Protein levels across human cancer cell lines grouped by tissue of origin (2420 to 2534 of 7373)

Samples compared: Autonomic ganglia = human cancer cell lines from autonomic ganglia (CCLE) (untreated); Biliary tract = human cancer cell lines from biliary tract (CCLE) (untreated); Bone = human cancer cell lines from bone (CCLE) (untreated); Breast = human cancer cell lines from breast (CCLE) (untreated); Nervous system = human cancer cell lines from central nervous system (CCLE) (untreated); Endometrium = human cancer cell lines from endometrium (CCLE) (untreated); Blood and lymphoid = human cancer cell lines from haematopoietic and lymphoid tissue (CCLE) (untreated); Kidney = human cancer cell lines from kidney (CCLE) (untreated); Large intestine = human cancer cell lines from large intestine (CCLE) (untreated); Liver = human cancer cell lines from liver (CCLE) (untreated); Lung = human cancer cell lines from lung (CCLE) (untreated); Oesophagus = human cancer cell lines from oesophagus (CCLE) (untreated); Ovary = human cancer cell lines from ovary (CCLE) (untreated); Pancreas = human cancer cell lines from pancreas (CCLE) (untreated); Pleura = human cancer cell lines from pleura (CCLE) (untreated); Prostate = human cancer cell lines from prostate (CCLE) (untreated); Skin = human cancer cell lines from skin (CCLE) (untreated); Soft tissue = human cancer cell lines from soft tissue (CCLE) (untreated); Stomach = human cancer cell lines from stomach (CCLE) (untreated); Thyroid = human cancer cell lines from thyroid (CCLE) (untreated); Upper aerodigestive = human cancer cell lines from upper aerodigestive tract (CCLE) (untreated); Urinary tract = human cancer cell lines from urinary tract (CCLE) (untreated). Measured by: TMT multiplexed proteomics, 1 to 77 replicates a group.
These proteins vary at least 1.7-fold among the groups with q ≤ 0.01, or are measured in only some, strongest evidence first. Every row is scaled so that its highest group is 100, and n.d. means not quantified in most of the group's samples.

symbol	protein id	name	Autonomic ganglia	Biliary tract	Bone	Breast	Nervous system	Endometrium	Blood and lymphoid	Kidney	Large intestine	Liver	Lung	Oesophagus	Ovary	Pancreas	Pleura	Prostate	Skin	Soft tissue	Stomach	Thyroid	Upper aerodigestive	Urinary tract
CTSF	Q9UBX1	Cathepsin F	21	44	42	30	34	26	16	14	10	21	29	13	37	22	50	100	39	27	18	26	16	20
PGAM1	P18669	Phosphoglycerate mutase 1	60	25	32	36	43	34	59	100	41	43	43	33	41	38	41	46	46	49	42	34	36	29
AMPD2	Q01433	AMP deaminase 2	31	91	47	39	53	32	52	100	48	42	44	28	44	30	50	27	50	80	39	74	27	42
GABARAPL2	P60520	Gamma-aminobutyric acid receptor-associated protein-like 2	76	17	63	49	48	44	100	43	49	34	54	35	34	50	47	71	48	66	35	31	49	44
MITF	O75030	Microphthalmia-associated transcription factor	n.d.	42	33	42	50	47	67	52	37	35	42	40	46	32	39	46	100	45	37	19	42	50
NOVA1	P51513	RNA-binding protein Nova-1	42	57	100	24	78	26	18	26	15	31	52	31	69	21	32	52	17	22	13	37	23	45
HOOK2	Q96ED9	Protein Hook homolog 2	35	43	40	67	33	50	41	43	64	39	39	62	40	56	30	100	35	36	57	33	38	35
CADM3	Q8N126	Cell adhesion molecule 3	2	n.d.	n.d.	n.d.	n.d.	n.d.	n.d.	n.d.	n.d.	n.d.	n.d.	n.d.	n.d.	n.d.	n.d.	n.d.	n.d.	n.d.	n.d.	100	n.d.	n.d.
ERBB3	P21860	Receptor tyrosine-protein kinase erbB-3	n.d.	100	20	100	17	66	21	22	69	85	38	51	46	86	15	56	100	55	74	30	59	32
BAG3	O95817	BAG family molecular chaperone regulator 3	53	44	50	61	63	36	29	98	32	52	42	61	43	45	100	77	50	44	41	49	55	49
PROM2	Q8N271	Prominin-2	n.d.	n.d.	19	100	n.d.	n.d.	n.d.	20	22	n.d.	18	49	20	21	n.d.	40	18	n.d.	34	n.d.	94	35
RELL1	Q8IUW5	RELT-like protein 1	98	36	53	59	100	67	31	80	58	55	52	51	58	64	74	62	78	71	57	87	59	82
UBE2V2	Q15819	Ubiquitin-conjugating enzyme E2 variant 2	73	35	58	56	40	46	100	50	58	47	58	51	56	40	45	47	62	47	51	55	36	49
RAB17	Q9H0T7	Ras-related protein Rab-17	n.d.	30	8	40	20	100	15	14	60	20	22	25	21	31	17	n.d.	33	11	42	n.d.	15	17
GBP3	Q9H0R5	Guanylate-binding protein 3	49	22	21	39	95	19	21	88	21	68	25	19	50	35	47	12	25	31	n.d.	100	43	99
RASA2	Q15283	Ras GTPase-activating protein 2	13	27	20	26	31	29	33	26	30	25	26	24	32	26	25	19	32	28	28	100	23	28
LSM5	Q9Y4Y9	U6 snRNA-associated Sm-like protein LSm5	50	n.d.	45	n.d.	25	36	100	n.d.	n.d.	n.d.	n.d.	n.d.	n.d.	n.d.	26	45	n.d.	33	n.d.	17	n.d.	n.d.
LIFR	P42702	Leukemia inhibitory factor receptor	n.d.	n.d.	100	n.d.	n.d.	n.d.	14	29	n.d.	26	35	n.d.	24	n.d.	17	n.d.	n.d.	70	n.d.	23	40	28
CTSL	P07711	Procathepsin L	78	58	35	40	100	35	28	55	28	55	66	43	51	65	80	77	80	43	29	90	62	67
MANF	P55145	Mesencephalic astrocyte-derived neurotrophic factor	52	16	38	40	47	53	68	25	45	36	45	38	42	47	36	100	64	51	52	32	39	47
CD55	P08174	Complement decay-accelerating factor	11	32	23	39	50	27	28	28	48	39	47	47	35	87	50	60	40	17	100	51	48	55
KRTCAP3	Q53RY4	Keratinocyte-associated protein 3	17	24	n.d.	n.d.	n.d.	14	n.d.	n.d.	67	10	n.d.	100	n.d.	30	5	n.d.	n.d.	n.d.	n.d.	4	n.d.	12
PRKAR2B	P31323	cAMP-dependent protein kinase type II-beta regulatory subunit	46	48	86	45	50	42	44	35	37	34	41	26	45	30	66	80	63	32	27	100	21	36
GOLM2	Q6P4E1	Protein GOLM2	73	56	58	75	80	93	37	90	56	59	70	58	58	69	63	100	53	62	56	61	61	63
BTF3L4	Q96K17	Transcription factor BTF3 homolog 4	57	28	41	57	40	39	100	44	49	48	52	41	48	41	29	58	46	49	61	61	35	45
POLR2J	P52435	DNA-directed RNA polymerase II subunit RPB11-a	52	35	68	46	43	58	100	44	59	52	53	60	51	56	38	55	49	50	48	32	56	51
SORCS2	Q96PQ0	VPS10 domain-containing receptor SorCS2	n.d.	n.d.	3	n.d.	n.d.	n.d.	n.d.	n.d.	n.d.	n.d.	n.d.	n.d.	n.d.	n.d.	n.d.	n.d.	n.d.	n.d.	n.d.	100	n.d.	n.d.
NTN4	Q9HB63	Netrin-4	n.d.	37	8	36	n.d.	20	n.d.	21	n.d.	n.d.	22	30	22	23	100	n.d.	n.d.	n.d.	24	n.d.	20	n.d.
OGDH	Q02218	2-oxoglutarate dehydrogenase complex component E1	45	100	44	42	64	45	29	46	48	48	50	53	51	51	52	51	43	42	48	41	69	42
APOE	P02649	Apolipoprotein E	29	20	27	25	20	19	42	16	23	100	24	20	24	21	14	30	57	58	27	17	26	20
ZNF410	Q86VK4	Zinc finger protein 410	n.d.	n.d.	64	50	43	43	100	n.d.	60	n.d.	53	60	39	45	34	49	n.d.	39	67	27	57	41
SRPX	P78539	Sushi repeat-containing protein SRPX	36	n.d.	38	26	57	22	19	16	n.d.	n.d.	22	21	22	n.d.	30	31	100	21	n.d.	71	31	35
KIF21A	Q7Z4S6	Kinesin-like protein KIF21A	100	33	34	47	44	54	55	86	54	56	58	55	52	48	55	68	40	23	66	43	46	46
GNPTAB	Q3T906	N-acetylglucosamine-1-phosphotransferase subunits alpha/beta	34	100	33	41	44	44	34	39	39	39	40	43	38	38	57	63	74	43	40	46	47	41
PCBP2	Q15366	Poly(rC)-binding protein 2	73	50	70	65	61	64	100	62	63	61	61	57	59	55	62	79	61	69	60	46	52	62
TATDN1	Q6P1N9	Deoxyribonuclease TATDN1	100	39	54	59	34	31	83	45	51	45	53	59	66	50	56	48	33	38	57	49	35	35
DCTD	P32321	Deoxycytidylate deaminase	100	30	17	26	36	30	60	56	42	28	40	37	42	41	62	23	36	38	48	35	33	34
CISD3	P0C7P0	CDGSH iron-sulfur domain-containing protein 3, mitochondrial	70	21	24	32	44	32	22	34	42	33	46	39	29	45	56	100	40	33	34	45	45	27
DOLK	Q9UPQ8	Dolichol kinase	n.d.	n.d.	39	48	55	n.d.	n.d.	37	38	52	45	60	61	n.d.	79	45	46	46	35	100	97	52
STBD1	O95210	Starch-binding domain-containing protein 1	74	70	19	47	77	51	22	88	46	77	57	59	47	42	29	100	38	41	56	42	48	45
BOLA1	Q9Y3E2	BolA-like protein 1	100	58	70	57	31	50	67	47	39	41	58	53	46	45	33	94	46	20	35	32	49	46
WBP11	Q9Y2W2	WW domain-binding protein 11	79	47	84	62	46	69	100	51	71	67	62	72	65	69	36	69	62	55	61	29	67	69
ELP4	Q96EB1	Elongator complex protein 4	44	34	50	58	47	48	100	64	65	44	58	52	49	42	66	46	52	52	44	89	43	60
ITSN2	Q9NZM3	Intersectin-2	58	100	48	58	62	58	95	73	60	64	65	55	57	70	78	65	69	48	62	46	61	61
PGM5	Q15124	Phosphoglucomutase-like protein 5	n.d.	n.d.	15	18	n.d.	n.d.	7	14	16	14	17	n.d.	20	16	100	n.d.	21	21	22	25	14	30
METTL2A	Q96IZ6	tRNA N(3)-cytidine methyltransferase METTL2A	100	n.d.	58	53	40	38	82	76	59	60	56	47	44	51	60	56	68	63	49	28	28	54
ITM2A	O43736	Integral membrane protein 2A	n.d.	n.d.	100	n.d.	n.d.	n.d.	n.d.	n.d.	n.d.	n.d.	n.d.	n.d.	n.d.	n.d.	4	n.d.	n.d.	n.d.	n.d.	n.d.	n.d.	n.d.
WDR45B	Q5MNZ6	WD repeat domain phosphoinositide-interacting protein 3	72	81	55	66	100	90	42	91	66	75	65	62	78	76	84	75	74	93	74	65	53	64
GRK6	P43250	G protein-coupled receptor kinase 6	53	31	34	68	52	47	100	59	51	54	49	50	56	40	60	42	57	43	66	43	48	63
HACD3	Q9P035	Very-long-chain (3R)-3-hydroxyacyl-CoA dehydratase 3	59	81	85	71	85	71	37	82	71	88	76	73	76	74	60	66	70	100	74	73	80	78
R3HDM1	Q15032	R3H domain-containing protein 1	73	50	53	61	50	59	100	52	63	48	60	53	51	50	45	73	55	55	54	39	41	50
NT5C	Q8TCD5	5'(3')-deoxyribonucleotidase, cytosolic type	100	48	43	35	28	34	68	53	67	35	46	34	32	32	40	36	35	43	46	28	39	29
NRF1	Q16656	Nuclear respiratory factor 1	55	33	100	56	49	65	89	48	61	54	57	62	53	49	33	55	51	46	56	39	53	70
ULBP3	Q9BZM4	UL16-binding protein 3	17	n.d.	29	20	57	100	14	n.d.	33	20	34	55	42	28	27	13	20	16	42	96	62	51
HSPA6	P17066	Heat shock 70 kDa protein 6	73	44	49	74	43	38	31	54	48	50	55	100	55	67	41	53	47	37	50	29	73	46
DCBLD1	Q8N8Z6	Discoidin, CUB and LCCL domain-containing protein 1	39	43	70	43	76	51	25	n.d.	38	n.d.	49	69	36	43	54	42	30	37	50	44	100	72
TBCB	Q99426	Tubulin-folding cofactor B	51	35	43	47	49	50	100	46	39	42	44	36	41	42	46	53	46	48	47	47	26	48
USP19	O94966	Ubiquitin carboxyl-terminal hydrolase 19	29	39	54	53	63	60	70	49	58	58	63	57	58	51	100	61	81	56	66	68	48	63
GFPT2	O94808	Glutamine--fructose-6-phosphate aminotransferase [isomerizing] 2	n.d.	5	6	5	16	4	3	6	4	5	6	3	5	6	100	3	7	10	6	29	7	6
SLC12A7	Q9Y666	Solute carrier family 12 member 7	14	68	100	45	30	58	26	76	49	51	43	50	39	50	45	68	29	57	55	26	44	44
CP	P00450	Ceruloplasmin	32	12	24	30	33	27	30	100	21	67	29	31	48	27	15	28	19	33	21	31	39	27
PXN	P49023	Paxillin	48	25	27	33	40	24	21	58	43	27	37	29	26	49	100	32	47	38	47	47	26	53
MAPK13	O15264	Mitogen-activated protein kinase 13	n.d.	n.d.	17	69	14	36	35	35	100	24	56	52	44	50	40	58	21	14	75	42	41	44
RAB20	Q9NX57	Ras-related protein Rab-20	n.d.	34	16	46	34	46	25	40	100	28	28	32	34	32	15	28	23	8	67	22	26	30
SHB	Q15464	SH2 domain-containing adapter protein B	74	n.d.	60	63	49	53	33	92	72	51	55	58	46	83	64	60	38	47	76	100	77	52
CEP170B	Q9Y4F5	Centrosomal protein of 170 kDa protein B	33	100	58	84	68	69	45	69	93	68	65	92	68	92	76	100	83	64	97	77	79	76
SLC30A1	Q9Y6M5	Proton-coupled zinc antiporter SLC30A1	64	100	41	48	57	78	23	58	48	53	44	40	76	82	50	35	52	38	73	46	51	50
PCDHB2	Q9Y5E7	Protocadherin beta-2	13	n.d.	48	52	53	n.d.	13	n.d.	18	19	n.d.	n.d.	34	n.d.	28	n.d.	18	28	n.d.	100	n.d.	n.d.
UBAP1	Q9NZ09	Ubiquitin-associated protein 1	52	29	57	55	50	49	100	85	58	47	50	50	46	45	59	69	39	44	61	60	44	59
CCDC88C	Q9P219	Protein Daple	45	69	100	59	28	74	86	41	72	71	59	70	66	74	35	54	44	44	59	44	62	54
RETSAT	Q6NUM9	All-trans-retinol 13,14-reductase	40	78	47	59	90	54	32	66	59	60	52	46	58	72	100	50	84	61	61	44	62	66
NDST1	P52848	Bifunctional heparan sulfate N-deacetylase/N-sulfotransferase 1	n.d.	90	72	44	71	46	30	74	34	50	42	48	68	39	n.d.	n.d.	42	100	38	n.d.	52	46
RMDN1	Q96DB5	Regulator of microtubule dynamics protein 1	56	71	53	51	61	52	28	59	38	32	55	52	53	64	88	100	53	59	40	52	55	60
BID	P55957	BH3-interacting domain death agonist	43	26	40	47	35	30	100	51	50	41	36	47	32	38	53	39	37	32	47	34	41	41
MCM6	Q14566	DNA replication licensing factor MCM6	43	68	64	55	52	63	100	48	56	64	64	73	64	57	39	57	45	67	48	49	51	52
SLC67A1	Q96BI1	Solute carrier family 67 member A1	n.d.	57	28	41	54	34	29	45	52	42	36	30	23	39	44	17	83	19	46	100	47	35
GLMP	Q8WWB7	Glycosylated lysosomal membrane protein	100	n.d.	13	13	19	9	8	17	16	18	17	11	17	26	26	23	25	4	21	9	20	14
SPP1	P10451	Osteopontin	n.d.	100	10	12	48	22	19	89	9	26	19	40	26	11	16	10	28	n.d.	11	19	13	15
MICALL2	Q8IY33	MICAL-like protein 2	38	100	37	62	72	39	22	55	51	37	45	59	39	60	34	46	51	33	45	72	59	51
MSL1	Q68DK7	Male-specific lethal 1 homolog	89	61	86	57	40	67	100	44	68	58	58	63	56	67	37	52	50	53	55	33	81	66
ATRN	O75882	Attractin	98	100	53	57	87	63	31	47	42	68	55	64	55	50	57	89	62	74	70	89	83	65
CEP57	Q86XR8	Centrosomal protein of 57 kDa	44	36	68	59	45	52	100	34	60	59	65	84	69	65	44	65	54	51	68	39	69	63
PCGF2	P35227	Polycomb group RING finger protein 2	100	38	79	50	53	74	36	31	47	60	53	49	49	56	28	49	57	68	55	46	53	52
SLC9A1	P19634	Sodium/hydrogen exchanger 1	46	59	24	52	46	43	28	40	44	34	36	53	43	41	72	41	33	33	64	45	100	56
PKM	P14618	Pyruvate kinase PKM	55	22	25	36	61	30	43	100	42	32	38	34	40	39	49	42	53	53	36	80	34	30
NAMPT	P43490	Nicotinamide phosphoribosyltransferase	26	23	15	29	32	16	30	45	26	21	37	27	28	31	100	25	43	21	24	67	25	27
CXCL1	P09341	Growth-regulated alpha protein	1	n.d.	n.d.	n.d.	3	n.d.	n.d.	n.d.	n.d.	n.d.	n.d.	n.d.	n.d.	n.d.	n.d.	n.d.	n.d.	2	n.d.	100	n.d.	n.d.
HOMEZ	Q8IX15	Homeobox and leucine zipper protein Homez	58	n.d.	79	65	34	70	45	27	49	56	50	100	69	59	34	40	41	53	50	33	76	52
MFSD6	Q6ZSS7	Major facilitator superfamily domain-containing protein 6	36	84	38	78	86	47	24	44	76	39	63	83	45	88	27	51	71	20	84	n.d.	68	100
TMEM11	P17152	Transmembrane protein 11, mitochondrial	46	100	73	69	73	82	38	57	61	95	71	83	70	71	99	55	68	99	74	91	79	75
VPS72	Q15906	Vacuolar protein sorting-associated protein 72 homolog	100	62	77	73	50	67	99	53	72	57	66	94	69	69	36	83	59	61	80	38	69	80
IL13RA2	Q14627	Interleukin-13 receptor subunit alpha-2	100	7	n.d.	5	78	6	5	6	7	8	7	5	9	7	7	6	7	4	n.d.	7	n.d.	n.d.
ROCK1	Q13464	Rho-associated protein kinase 1	67	45	32	57	52	39	100	55	59	55	50	39	54	53	81	61	58	54	59	73	42	50
QSOX2	Q6ZRP7	Sulfhydryl oxidase 2	74	77	53	53	74	66	35	59	59	64	59	54	60	58	61	67	58	100	57	84	77	68
PIR	O00625	Pirin	82	20	22	25	34	35	21	29	26	29	41	44	22	22	16	41	100	27	30	16	20	36
NOTCH1	P46531	Neurogenic locus notch homolog protein 1	16	45	48	55	49	84	47	51	61	56	42	72	57	44	52	45	50	100	50	33	74	89
ARHGAP39	Q9C0H5	Rho GTPase-activating protein 39	88	n.d.	97	81	55	69	35	45	58	69	63	76	84	52	96	79	53	100	66	36	59	69
AP2M1	Q96CW1	AP-2 complex subunit mu	37	63	30	53	68	48	31	68	40	49	45	44	58	54	59	38	48	61	51	100	50	54
FLVCR1	Q9Y5Y0	Choline/ethanolamine transporter FLVCR1	n.d.	71	50	62	50	100	41	85	85	99	77	88	63	80	56	89	61	57	80	22	68	56
SH3PXD2A	Q5TCZ1	SH3 and PX domain-containing protein 2A	28	n.d.	61	34	57	19	28	30	25	35	33	27	33	27	51	17	55	35	39	100	37	38
SP4	Q02446	Transcription factor Sp4	57	32	53	46	38	53	100	29	43	45	52	55	44	44	16	55	47	44	59	17	53	49
MDH1	P40925	Malate dehydrogenase, cytoplasmic	87	42	67	62	52	56	100	65	73	48	61	42	54	62	86	57	90	69	69	48	47	54
SPAG1	Q07617	Sperm-associated antigen 1	41	100	28	61	53	84	33	82	58	53	58	68	65	81	90	79	41	39	77	60	90	65
SASS6	Q6UVJ0	Spindle assembly abnormal protein 6 homolog	62	32	71	55	43	63	100	34	53	63	58	64	48	51	41	59	51	54	48	41	52	57
MAP2K3	P46734	Dual specificity mitogen-activated protein kinase kinase 3	37	43	22	38	37	43	53	46	62	45	38	33	24	42	100	35	49	30	58	63	33	40
FRYL	O94915	Protein furry homolog-like	38	47	36	57	80	30	62	99	48	39	57	50	46	54	83	30	64	55	42	100	60	57
GCHFR	P30047	GTP cyclohydrolase 1 feedback regulatory protein	11	18	11	19	9	24	85	11	71	100	25	13	21	29	7	37	8	31	41	11	13	16
SNX12	Q9UMY4	Sorting nexin-12	65	32	41	70	61	60	100	72	74	56	59	52	66	60	58	73	83	52	79	65	44	51
SEC23A	Q15436	Protein transport protein Sec23A	37	58	34	50	56	45	30	78	45	55	49	35	50	45	73	41	46	69	43	100	35	34
ISG20	Q96AZ6	Interferon-stimulated gene 20 kDa protein	26	16	7	20	20	14	29	16	24	28	21	14	19	40	23	33	34	32	20	100	30	26
NEK9	Q8TD19	Serine/threonine-protein kinase Nek9	51	50	45	43	41	42	100	49	58	46	56	47	35	39	89	70	50	59	45	75	41	34
TRIP11	Q15643	Thyroid receptor-interacting protein 11	88	99	100	80	74	78	41	60	53	62	73	95	77	77	67	77	64	66	66	83	87	61
UNK	Q9C0B0	RING finger protein unkempt homolog	73	36	72	58	47	53	100	46	62	49	50	46	45	48	35	45	62	36	67	37	39	49
SIPA1	Q96FS4	Signal-induced proliferation-associated protein 1	56	44	54	36	34	43	100	46	29	56	47	51	55	59	82	44	56	41	29	40	65	35
SH3GLB2	Q9NR46	Endophilin-B2	35	23	31	63	38	44	100	60	63	40	45	51	40	50	41	63	40	39	63	47	43	62